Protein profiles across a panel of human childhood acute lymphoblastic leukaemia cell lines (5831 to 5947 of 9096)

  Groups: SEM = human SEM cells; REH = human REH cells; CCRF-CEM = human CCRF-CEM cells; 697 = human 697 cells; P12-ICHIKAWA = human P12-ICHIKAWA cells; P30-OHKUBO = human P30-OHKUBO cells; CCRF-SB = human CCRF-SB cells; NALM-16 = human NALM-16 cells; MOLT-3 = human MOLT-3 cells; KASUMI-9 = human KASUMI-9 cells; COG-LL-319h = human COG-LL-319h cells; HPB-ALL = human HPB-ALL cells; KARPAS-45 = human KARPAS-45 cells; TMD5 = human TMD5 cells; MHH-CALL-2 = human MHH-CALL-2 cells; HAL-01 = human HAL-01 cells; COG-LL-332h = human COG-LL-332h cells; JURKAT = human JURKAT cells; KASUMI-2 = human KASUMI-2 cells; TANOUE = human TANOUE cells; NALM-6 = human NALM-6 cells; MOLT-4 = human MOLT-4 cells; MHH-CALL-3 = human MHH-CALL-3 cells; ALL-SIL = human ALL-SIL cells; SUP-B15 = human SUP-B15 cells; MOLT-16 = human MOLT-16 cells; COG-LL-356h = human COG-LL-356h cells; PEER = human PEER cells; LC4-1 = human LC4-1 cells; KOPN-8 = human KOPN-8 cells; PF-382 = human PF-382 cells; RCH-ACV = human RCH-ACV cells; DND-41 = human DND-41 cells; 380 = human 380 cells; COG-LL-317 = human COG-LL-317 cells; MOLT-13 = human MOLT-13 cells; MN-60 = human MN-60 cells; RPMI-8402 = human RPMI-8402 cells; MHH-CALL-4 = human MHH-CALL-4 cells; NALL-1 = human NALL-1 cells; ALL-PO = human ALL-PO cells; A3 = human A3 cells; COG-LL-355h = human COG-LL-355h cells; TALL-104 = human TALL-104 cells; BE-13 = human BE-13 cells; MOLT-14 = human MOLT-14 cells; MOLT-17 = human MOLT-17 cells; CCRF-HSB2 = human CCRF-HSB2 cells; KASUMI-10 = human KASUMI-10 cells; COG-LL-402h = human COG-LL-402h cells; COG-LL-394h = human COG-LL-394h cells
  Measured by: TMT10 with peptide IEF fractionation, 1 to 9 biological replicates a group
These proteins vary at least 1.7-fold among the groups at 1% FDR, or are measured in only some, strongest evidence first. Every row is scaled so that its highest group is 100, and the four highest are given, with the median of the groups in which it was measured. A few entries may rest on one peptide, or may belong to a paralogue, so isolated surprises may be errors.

BCL2L13 (Bcl-2-like protein 13) [Q9BXK5]: MN-60 (100), TMD5 (82), ALL-PO (81), KASUMI-10 (73), median of 51 (58); RTTN (Rotatin) [Q86VV8]: KARPAS-45 (100), MHH-CALL-2 (95), A3 (94), PF-382 (90), median of 51 (74); VPS18 (Vacuolar protein sorting-associated protein 18 homolog) [Q9P253]: TALL-104 (100), KASUMI-10 (86), COG-LL-355h (76), COG-LL-402h (72), median of 51 (59); BCCIP (BRCA2 and CDKN1A-interacting protein) [Q9P287]: PEER (100), TANOUE (86), MOLT-14 (85), NALM-6 (85), median of 51 (64); TERF2IP (Telomeric repeat-binding factor 2-interacting protein 1) [Q9NYB0]: COG-LL-394h (100), COG-LL-319h (75), JURKAT (73), MN-60 (71), median of 51 (61); PRKG1 (cGMP-dependent protein kinase 1) [Q13976]: KASUMI-10 (100), RCH-ACV (14), COG-LL-356h (12), MOLT-14 (11), median of 17 (9); SDE2 (Splicing regulator SDE2) [Q6IQ49]: NALM-6 (100), JURKAT (99), KASUMI-9 (98), 697 (94), median of 51 (77); TMEM258 (transmembrane protein 258) [ENSP00000437809.1]: JURKAT (100), BE-13 (62), COG-LL-332h (56), MOLT-16 (53), median of 51 (40); PPP1R13L (RelA-associated inhibitor) [Q8WUF5]: P12-ICHIKAWA (100), NALL-1 (81), MOLT-14 (80), BE-13 (79), median of 51 (62); LUC7L2 (Putative RNA-binding protein Luc7-like 2) [Q9Y383]: MOLT-3 (100), PEER (98), TANOUE (95), MOLT-4 (92), median of 51 (78); NTMT1 (N-terminal Xaa-Pro-Lys N-methyltransferase 1) [Q9BV86]: TANOUE (100), A3 (94), KARPAS-45 (92), JURKAT (91), median of 51 (64); PAK4 (Serine/threonine-protein kinase PAK 4) [O96013]: JURKAT (100), P12-ICHIKAWA (88), TANOUE (88), CCRF-HSB2 (85), median of 51 (64); BPNT2 (Golgi-resident adenosine 3',5'-bisphosphate 3'-phosphatase) [Q9NX62]: MOLT-13 (100), RPMI-8402 (94), NALM-16 (93), MOLT-3 (93), median of 51 (73); ARHGAP19 (Rho GTPase-activating protein 19) [Q14CB8]: A3 (100), DND-41 (99), MOLT-17 (97), KARPAS-45 (96), median of 51 (70); NSD3 (Histone-lysine N-methyltransferase NSD3) [Q9BZ95]: MOLT-3 (100), P12-ICHIKAWA (89), ALL-SIL (85), ALL-PO (84), median of 51 (59); MCM7 (DNA replication licensing factor MCM7) [P33993]: KARPAS-45 (100), ALL-SIL (99), COG-LL-394h (98), MOLT-3 (91), median of 51 (72); SLC7A7 (solute carrier family 7 member 7) [ENSP00000451026.1]: SEM (100), COG-LL-355h (73), CCRF-SB (67), 380 (55), median of 42 (26); SOSTDC1 (Sclerostin domain-containing protein 1) [Q6X4U4]: CCRF-CEM (100), NALL-1 (15), KASUMI-2 (10), MN-60 (9), median of 9 (8); NDUFS1 (NADH-ubiquinone oxidoreductase 75 kDa subunit, mitochondrial) [P28331]: MHH-CALL-4 (100), CCRF-HSB2 (99), MN-60 (91), COG-LL-402h (91), median of 51 (73).
DTD2 (D-aminoacyl-tRNA deacylase 2) [Q96FN9]: NALM-16 (100), MN-60 (93), 697 (80), HAL-01 (70), median of 51 (56); SLC7A1 (High affinity cationic amino acid transporter 1) [P30825]: DND-41 (100), CCRF-CEM (90), TANOUE (88), SUP-B15 (87), median of 51 (56); COPG1 (Coatomer subunit gamma-1) [Q9Y678]: TALL-104 (100), COG-LL-356h (82), CCRF-SB (77), SUP-B15 (75), median of 51 (61); LIPC (Hepatic triacylglycerol lipase) [P11150]: MOLT-16 (100), SEM (63), KARPAS-45 (58), HPB-ALL (52), median of 42 (27); FLCN (Folliculin) [Q8NFG4]: COG-LL-355h (100), HPB-ALL (75), PEER (75), NALM-6 (74), median of 51 (56); AP4B1 (AP-4 complex subunit beta-1) [Q9Y6B7]: NALM-16 (100), MN-60 (99), TALL-104 (98), KASUMI-2 (90), median of 51 (79); NUDC (Nuclear migration protein nudC) [Q9Y266]: JURKAT (100), A3 (97), TANOUE (82), KARPAS-45 (78), median of 51 (64); ZNF836 (zinc finger protein 836) [ENSP00000325038.9]: COG-LL-394h (100), NALM-16 (99), COG-LL-319h (96), MHH-CALL-3 (96), median of 51 (76); SEMA4B (Semaphorin-4B) [Q9NPR2]: P12-ICHIKAWA (100), CCRF-SB (93), MOLT-14 (91), COG-LL-356h (87), median of 51 (61); CTDSPL2 (CTD small phosphatase-like protein 2) [Q05D32]: CCRF-CEM (100), PF-382 (100), HPB-ALL (99), REH (97), median of 51 (79); UNKL (unk like zinc finger) [ENSP00000422852.2]: NALL-1 (100), MHH-CALL-4 (96), MN-60 (91), 697 (89), median of 51 (69); LIG1 (DNA ligase 1) [P18858]: P12-ICHIKAWA (100), MOLT-3 (87), COG-LL-317 (87), KARPAS-45 (82), median of 51 (56); RAB3IL1 (Guanine nucleotide exchange factor for Rab-3A) [Q8TBN0]: COG-LL-355h (100), A3 (25), REH (20), KARPAS-45 (17), median of 15 (11); GTF3C6 (General transcription factor 3C polypeptide 6) [Q969F1]: RPMI-8402 (100), COG-LL-332h (88), PF-382 (86), CCRF-HSB2 (84), median of 51 (63); PPP5C (Serine/threonine-protein phosphatase 5) [P53041]: ALL-PO (100), TANOUE (100), KOPN-8 (98), MN-60 (97), median of 51 (78); KCNN3 (Small conductance calcium-activated potassium channel protein 3) [Q9UGI6]: COG-LL-402h (100), MN-60 (85), P30-OHKUBO (14), ALL-SIL (13), median of 9 (10); BRCA2 (Breast cancer type 2 susceptibility protein) [P51587]: SEM (100), A3 (96), KARPAS-45 (94), MOLT-16 (87), median of 51 (72); MLLT6 (Protein AF-17) [P55198]: TALL-104 (100), MHH-CALL-4 (94), NALL-1 (94), COG-LL-402h (89), median of 51 (59); THOC1 (THO complex 1) [ENSP00000473276.1]: TANOUE (100), REH (75), ALL-PO (70), DND-41 (64), median of 39 (40).
AARSD1 (Alanyl-tRNA editing protein Aarsd1) [Q9BTE6]: TANOUE (100), MOLT-4 (96), JURKAT (88), MN-60 (87), median of 51 (66); CEP57L1 (Centrosomal protein CEP57L1) [Q8IYX8]: NALL-1 (100), 380 (99), COG-LL-317 (98), ALL-PO (98), median of 51 (70); ADPRM (Manganese-dependent ADP-ribose/CDP-alcohol diphosphatase) [Q3LIE5]: COG-LL-355h (100), KASUMI-9 (96), LC4-1 (95), TMD5 (83), median of 51 (58); MEPCE (7SK snRNA methylphosphate capping enzyme) [Q7L2J0]: MHH-CALL-4 (100), NALL-1 (97), MOLT-14 (91), ALL-PO (91), median of 51 (74); SOX7 (Transcription factor SOX-7) [Q9BT81]: NALM-6 (100), KASUMI-2 (74), HAL-01 (73), MHH-CALL-3 (69), median of 50 (28); CAPZA1 (F-actin-capping protein subunit alpha-1) [P52907]: TALL-104 (100), CCRF-HSB2 (73), COG-LL-356h (72), MOLT-13 (72), median of 51 (61); PDE6D (Retinal rod rhodopsin-sensitive cGMP 3',5'-cyclic phosphodiesterase subunit delta) [O43924]: DND-41 (100), COG-LL-319h (99), MHH-CALL-3 (94), KARPAS-45 (91), median of 51 (72); USE1 (Vesicle transport protein USE1) [Q9NZ43]: BE-13 (100), PEER (87), A3 (81), CCRF-CEM (75), median of 51 (56); TPRKB (EKC/KEOPS complex subunit TPRKB) [Q9Y3C4]: KASUMI-10 (100), MOLT-13 (96), MOLT-14 (95), COG-LL-355h (90), median of 51 (76); INCENP (Inner centromere protein) [Q9NQS7]: HPB-ALL (100), MHH-CALL-3 (81), 380 (79), MOLT-17 (79), median of 51 (62); TMEM222 (transmembrane protein 222) [ENSP00000417853.2]: ALL-PO (100), COG-LL-394h (92), TALL-104 (91), COG-LL-355h (83), median of 51 (64); ADO (2-aminoethanethiol dioxygenase) [Q96SZ5]: TALL-104 (100), KASUMI-2 (86), MHH-CALL-3 (79), COG-LL-394h (77), median of 51 (61); SECISBP2 (Selenocysteine insertion sequence-binding protein 2) [Q96T21]: MOLT-3 (100), A3 (96), TANOUE (95), MOLT-14 (95), median of 51 (74); ZNF845 (Zinc finger protein 845) [Q96IR2]: RPMI-8402 (100), HPB-ALL (95), REH (92), MOLT-14 (92), median of 51 (77); NAA35 (N-alpha-acetyltransferase 35, NatC auxiliary subunit) [Q5VZE5]: A3 (100), NALM-16 (98), KARPAS-45 (96), JURKAT (94), median of 51 (81); TBCEL (Tubulin-specific chaperone cofactor E-like protein) [Q5QJ74]: ALL-PO (100), NALM-16 (95), MOLT-13 (93), KASUMI-10 (85), median of 51 (67); P3H3 (Prolyl 3-hydroxylase 3) [Q8IVL6]: CCRF-HSB2 (100), KARPAS-45 (49), A3 (42), PF-382 (35), median of 29 (15); WDR3 (WD repeat-containing protein 3) [Q9UNX4]: A3 (100), ALL-PO (94), TANOUE (94), 697 (88), median of 51 (66); WHAMM (WASP homolog-associated protein with actin, membranes and microtubules) [Q8TF30]: KOPN-8 (100), COG-LL-355h (95), KASUMI-10 (93), NALL-1 (90), median of 51 (66).
IL2RB (Interleukin-2 receptor subunit beta) [P14784]: TALL-104 (100), COG-LL-356h (94), CCRF-SB (71), MOLT-3 (24), median of 23 (16); BAG5 (BAG family molecular chaperone regulator 5) [Q9UL15]: TANOUE (100), BE-13 (98), MOLT-14 (98), NALM-16 (95), median of 51 (72); MCM3 (DNA replication licensing factor MCM3) [P25205]: COG-LL-394h (100), ALL-SIL (98), KARPAS-45 (94), MOLT-3 (90), median of 51 (71); PRR11 (Proline-rich protein 11) [Q96HE9]: MOLT-17 (100), SUP-B15 (96), HPB-ALL (91), CCRF-CEM (90), median of 51 (56); NR2C1 (Nuclear receptor subfamily 2 group C member 1) [P13056]: KARPAS-45 (100), SEM (87), RPMI-8402 (87), MOLT-4 (81), median of 51 (69); LRRC40 (Leucine-rich repeat-containing protein 40) [Q9H9A6]: BE-13 (100), NALL-1 (98), MN-60 (89), DND-41 (85), median of 51 (73); CCNB1 (G2/mitotic-specific cyclin-B1) [P14635]: MOLT-17 (100), A3 (90), HPB-ALL (84), RPMI-8402 (78), median of 51 (50); DDN (Dendrin) [O94850]: 697 (100), TANOUE (54), NALM-6 (50), KASUMI-2 (40), median of 22 (23); LSM1 (U6 snRNA-associated Sm-like protein LSm1) [O15116]: ALL-SIL (100), TALL-104 (94), COG-LL-332h (93), MOLT-17 (88), median of 51 (69); RWDD2A (RWD domain-containing protein 2A) [Q9UIY3]: MOLT-16 (100), NALM-16 (76), CCRF-SB (76), NALM-6 (74), median of 51 (43); HMGN3 (high mobility group nucleosomal binding domain 3) [ENSP00000482613.1]: MN-60 (100), CCRF-SB (74), SEM (62), COG-LL-356h (55), median of 51 (31); EDC4 (Enhancer of mRNA-decapping protein 4) [Q6P2E9]: BE-13 (100), KARPAS-45 (97), PEER (96), JURKAT (93), median of 51 (80); ASB6 (Ankyrin repeat and SOCS box protein 6) [Q9NWX5]: A3 (100), JURKAT (96), MOLT-4 (96), TANOUE (94), median of 51 (53); HOXA7 (Homeobox protein Hox-A7) [P31268]: SEM (100), KOPN-8 (91), JURKAT (66), MOLT-3 (62), median of 49 (45); TMEM11 (Transmembrane protein 11, mitochondrial) [P17152]: COG-LL-355h (100), COG-LL-394h (89), KASUMI-10 (80), COG-LL-402h (80), median of 51 (60); UBN1 (Ubinuclein-1) [Q9NPG3]: KARPAS-45 (100), PF-382 (96), COG-LL-394h (92), A3 (90), median of 51 (69); LETM2 (LETM1 domain-containing protein LETM2, mitochondrial) [Q2VYF4]: ALL-PO (100), TMD5 (92), TALL-104 (87), LC4-1 (85), median of 51 (53); PSMA2 (Proteasome subunit alpha type-2) [P25787]: TALL-104 (100), DND-41 (95), MN-60 (94), TANOUE (93), median of 51 (80); XPO7 (Exportin-7) [Q9UIA9]: P12-ICHIKAWA (100), MOLT-13 (100), NALL-1 (89), RCH-ACV (86), median of 51 (69).
RAD54L2 (Helicase ARIP4) [Q9Y4B4]: RPMI-8402 (100), KARPAS-45 (92), COG-LL-332h (91), MOLT-3 (87), median of 51 (75); RNASEH2C (Ribonuclease H2 subunit C) [Q8TDP1]: HPB-ALL (100), DND-41 (94), BE-13 (91), COG-LL-402h (87), median of 51 (75); MSANTD4 (Myb/SANT-like DNA-binding domain-containing protein 4) [Q8NCY6]: SEM (100), MOLT-13 (80), P12-ICHIKAWA (79), JURKAT (77), median of 51 (65); NSDHL (Sterol-4-alpha-carboxylate 3-dehydrogenase, decarboxylating) [Q15738]: KASUMI-10 (100), ALL-PO (85), BE-13 (80), CCRF-SB (78), median of 51 (57); DDX52 (Probable ATP-dependent RNA helicase DDX52) [Q9Y2R4]: ALL-PO (100), TANOUE (95), MN-60 (93), BE-13 (90), median of 51 (72); PAICS (Bifunctional phosphoribosylaminoimidazole carboxylase/phosphoribosylaminoimidazole succinocarboxamide synthetase) [P22234]: MOLT-4 (100), TANOUE (99), ALL-SIL (96), MOLT-14 (95), median of 51 (80); FGFRL1 (Fibroblast growth factor receptor-like 1) [Q8N441]: KARPAS-45 (100), SEM (86), KASUMI-9 (82), ALL-PO (77), median of 41 (47); NEPRO (Nucleolus and neural progenitor protein) [Q6NW34]: MN-60 (100), COG-LL-356h (98), CCRF-SB (97), 697 (92), median of 51 (75); ATP6V1C1 (V-type proton ATPase subunit C 1) [P21283]: TALL-104 (100), SUP-B15 (98), RPMI-8402 (85), COG-LL-394h (84), median of 51 (65); SDAD1 (Protein SDA1 homolog) [Q9NVU7]: ALL-PO (100), P12-ICHIKAWA (97), TANOUE (96), HPB-ALL (92), median of 51 (70); CDKN1C (cyclin dependent kinase inhibitor 1C) [ENSP00000321019.7]: KARPAS-45 (100), REH (81), RCH-ACV (72), TANOUE (71), median of 40 (26); DUSP16 (Dual specificity protein phosphatase 16) [Q9BY84]: COG-LL-356h (100), CCRF-SB (90), LC4-1 (82), RPMI-8402 (63), median of 34 (25); SH2D4B (SH2 domain containing 4B) [ENSP00000494732.1]: MHH-CALL-3 (100), COG-LL-402h (81), COG-LL-319h (69), KASUMI-2 (69), median of 30 (21); GZF1 (GDNF-inducible zinc finger protein 1) [Q9H116]: MN-60 (100), 697 (82), MOLT-4 (78), CCRF-CEM (77), median of 51 (65); MAPK8IP3 (mitogen-activated protein kinase 8 interacting protein 3) [ENSP00000348290.5]: COG-LL-355h (100), COG-LL-402h (85), P12-ICHIKAWA (81), MOLT-14 (67), median of 51 (37); TEDC1 (Tubulin epsilon and delta complex protein 1) [Q86SX3]: TANOUE (100), A3 (96), PEER (92), DND-41 (86), median of 51 (57); NDUFA7 (NADH dehydrogenase [ubiquinone] 1 alpha subcomplex subunit 7) [O95182]: MOLT-13 (100), COG-LL-402h (88), MHH-CALL-4 (78), COG-LL-317 (78), median of 51 (55); YWHAE (14-3-3 protein epsilon) [P62258]: TANOUE (100), RPMI-8402 (99), LC4-1 (99), REH (97), median of 51 (86); DEF8 (Differentially expressed in FDCP 8 homolog) [Q6ZN54]: 380 (100), ALL-SIL (98), PEER (97), TALL-104 (89), median of 51 (53).
GIT2 (ARF GTPase-activating protein GIT2) [Q14161]: COG-LL-394h (100), TALL-104 (95), KOPN-8 (94), MHH-CALL-4 (87), median of 51 (63); MYC (Myc proto-oncogene protein) [P01106]: JURKAT (100), SEM (92), A3 (85), ALL-PO (85), median of 51 (51); YARS1 (Tyrosine--tRNA ligase, cytoplasmic) [P54577]: ALL-PO (100), NALL-1 (91), SUP-B15 (88), LC4-1 (87), median of 51 (70); ZSCAN21 (Zinc finger and SCAN domain-containing protein 21) [Q9Y5A6]: PEER (100), MOLT-3 (83), KASUMI-2 (80), REH (79), median of 51 (61); NAV1 (neuron navigator 1) [ENSP00000471857.1]: RCH-ACV (100), SUP-B15 (86), HAL-01 (52), TMD5 (51), median of 49 (25); MRPL58 (mitochondrial ribosomal protein L58) [ENSP00000462256.1]: MN-60 (100), MHH-CALL-4 (89), COG-LL-356h (87), MOLT-14 (85), median of 51 (71); EXOC2 (Exocyst complex component 2) [Q96KP1]: CCRF-HSB2 (100), MOLT-13 (95), TALL-104 (93), COG-LL-317 (93), median of 51 (77); YARS2 (Tyrosine--tRNA ligase, mitochondrial) [Q9Y2Z4]: MN-60 (100), HAL-01 (96), COG-LL-355h (94), TANOUE (91), median of 51 (70); KDM5D (Lysine-specific demethylase 5D) [Q9BY66]: COG-LL-332h (100), MOLT-3 (79), 697 (75), CCRF-SB (58), median of 14 (11); MRPL39 (Large ribosomal subunit protein mL39) [Q9NYK5]: MN-60 (100), CCRF-SB (92), COG-LL-356h (91), KASUMI-10 (88), median of 51 (68); EIF2S1 (Eukaryotic translation initiation factor 2 subunit 1) [P05198]: TANOUE (100), MOLT-4 (79), MN-60 (77), JURKAT (76), median of 51 (64); ATP5MK (ATP synthase F(0) complex subunit k, mitochondrial) [Q96IX5]: MN-60 (100), MOLT-13 (96), TALL-104 (95), MHH-CALL-4 (94), median of 51 (76); CLNS1A (Methylosome subunit pICln) [P54105]: ALL-PO (100), MOLT-14 (98), 697 (92), BE-13 (88), median of 51 (65); DNAJB1 (DnaJ homolog subfamily B member 1) [P25685]: JURKAT (100), KARPAS-45 (91), A3 (87), P12-ICHIKAWA (85), median of 51 (71); SPINDOC (Spindlin interactor and repressor of chromatin-binding protein) [Q9BUA3]: 697 (100), RPMI-8402 (95), MHH-CALL-3 (93), RCH-ACV (93), median of 51 (78); TIMM21 (Mitochondrial import inner membrane translocase subunit Tim21) [Q9BVV7]: 697 (100), SEM (93), COG-LL-356h (90), TANOUE (90), median of 51 (66); HJURP (Holliday junction recognition protein) [Q8NCD3]: MOLT-17 (100), HPB-ALL (100), A3 (95), RPMI-8402 (88), median of 51 (64); PON1 (Serum paraoxonase/arylesterase 1) [P27169]: HPB-ALL (100), TMD5 (14), ALL-SIL (12), COG-LL-319h (11), median of 20 (9); TUSC1 (Tumor suppressor candidate gene 1 protein) [Q2TAM9]: 697 (100), COG-LL-394h (42), ALL-PO (13), PEER (13), median of 15 (10).
TMEM119 (Transmembrane protein 119) [Q4V9L6]: KASUMI-10 (100), ALL-PO (61), SEM (51), NALM-6 (24), median of 46 (15); PPP4R3A (Serine/threonine-protein phosphatase 4 regulatory subunit 3A) [Q6IN85]: HPB-ALL (100), NALM-16 (99), MOLT-13 (92), DND-41 (90), median of 51 (75); GAN (Gigaxonin) [Q9H2C0]: COG-LL-332h (100), TALL-104 (96), A3 (94), JURKAT (91), median of 51 (65).